Serum proteins in male DBA/2 mice with Plasmodium berghei ANKA malaria-associated ARDS at 7 and 9 days after infection (DTT/acetonitrile-depleted serum)

Plasmodium berghei ANKA infection of DBA/2 mice is a model of malaria-associated acute respiratory distress syndrome, diagnosed here at necropsy by pleural effusion and congested lungs. Serum from uninfected mice and from infected mice with ARDS at day 7 or day 9 was treated with dithiothreitol and acetonitrile. This precipitates thiol-rich proteins such as albumin and large proteins, which enriches the smaller remaining serum proteins.

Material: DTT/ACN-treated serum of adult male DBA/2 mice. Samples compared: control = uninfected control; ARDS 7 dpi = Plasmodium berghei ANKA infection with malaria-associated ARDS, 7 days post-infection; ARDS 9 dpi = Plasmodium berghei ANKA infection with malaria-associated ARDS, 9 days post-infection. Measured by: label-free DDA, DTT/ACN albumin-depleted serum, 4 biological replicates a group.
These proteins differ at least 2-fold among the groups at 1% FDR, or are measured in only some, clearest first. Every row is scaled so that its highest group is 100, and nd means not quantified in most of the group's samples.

gene_or_accession	name	control	ARDS 7 dpi	ARDS 9 dpi
Saa2	Serum amyloid A-2 protein	<1	100	56
Saa1	Serum amyloid A-1 protein	<1	100	65
P01660	Ig kappa chain V-III region PC 3741/TEPC 111	1	22	100
Il18bp	Interleukin-18-binding protein	1	66	100
P01665	Ig kappa chain V-III region PC 7043	3	15	100
P01670	Ig kappa chain V-III region PC 6684	4	22	100
Psma5	Proteasome subunit alpha type-5	1	7	100
P01664	Ig kappa chain V-III region CBPC 101	1	8	100
P01662	Ig kappa chain V-III region ABPC 22/PC 9245	4	16	100
Ighg2a	Immunoglobulin heavy constant gamma 2A	3	13	100
Lifr	Leukemia inhibitory factor receptor	100	3	nd
Hp	Haptoglobin	100	8	5
Afm	Afamin	100	18	6
Igkc	Immunoglobulin kappa constant	8	22	100
Pla2g7	Platelet-activating factor acetylhydrolase	3	100	77
Orm2	Alpha-1-acid glycoprotein 2	6	100	58
Actb	Actin, cytoplasmic 1	10	100	33
Mup6	Major urinary protein 6	100	3	nd
P01661	Ig kappa chain V-III region MOPC 63	nd	4	100
Grn	Progranulin	12	77	100
C8b	Complement component C8 beta chain	100	17	12
Gsn	Gelsolin	100	9	24
Cpn1	Carboxypeptidase N catalytic chain	100	10	28
Ighg2b	Immunoglobulin heavy constant gamma 2B	5	18	100
C8a	Complement component C8 alpha chain	100	16	20
Sod1	Superoxide dismutase [Cu-Zn]	10	22	100
Cd74	H-2 class II histocompatibility antigen gamma chain	10	75	100
Il1rap	Interleukin-1 receptor accessory protein	100	nd	9
Ces1c	Carboxylesterase 1C	100	57	17
P01646	Ig kappa chain V-V region HP 123E6	11	32	100
Cpn2	Carboxypeptidase N subunit 2	100	37	18
Apoc1	Apolipoprotein C-I	100	15	27
Serpina3n	Serine protease inhibitor A3N	18	100	47
C9	Complement component C9	100	15	nd
Itih3	Inter-alpha-trypsin inhibitor heavy chain H3	23	100	93
Pglyrp2	N-acetylmuramoyl-L-alanine amidase	100	73	16
Serpind1	Heparin cofactor 2	100	38	18
Itih1	Inter-alpha-trypsin inhibitor heavy chain H1	100	20	21
H2-Q10	H-2 class I histocompatibility antigen, Q10 alpha chain	100	54	27
Gpld1	Phosphatidylinositol-glycan-specific phospholipase D	100	21	23
F10	Coagulation factor X	100	28	19
Ca2	Carbonic anhydrase 2	21	100	68
Apoc4	Apolipoprotein C-IV	100	36	21
Apom	Apolipoprotein M	100	55	22
Ambp	Protein AMBP	29	100	86
Hrg	Histidine-rich glycoprotein	31	91	100
Hpx	Hemopexin	29	100	59
Mug1	Murinoglobulin-1	100	33	35
Serpina1c	Alpha-1-antitrypsin 1-3	71	100	36

Serum amyloid A-1 and A-2 and alpha-1-acid glycoprotein 2 peak at day 7, while haptoglobin and afamin are highest in uninfected serum. Immunoglobulin chains and the proteasome subunit Psma5 rise most at day 9. This depletion step is less reproducible than direct digestion, so single rows should be read with caution.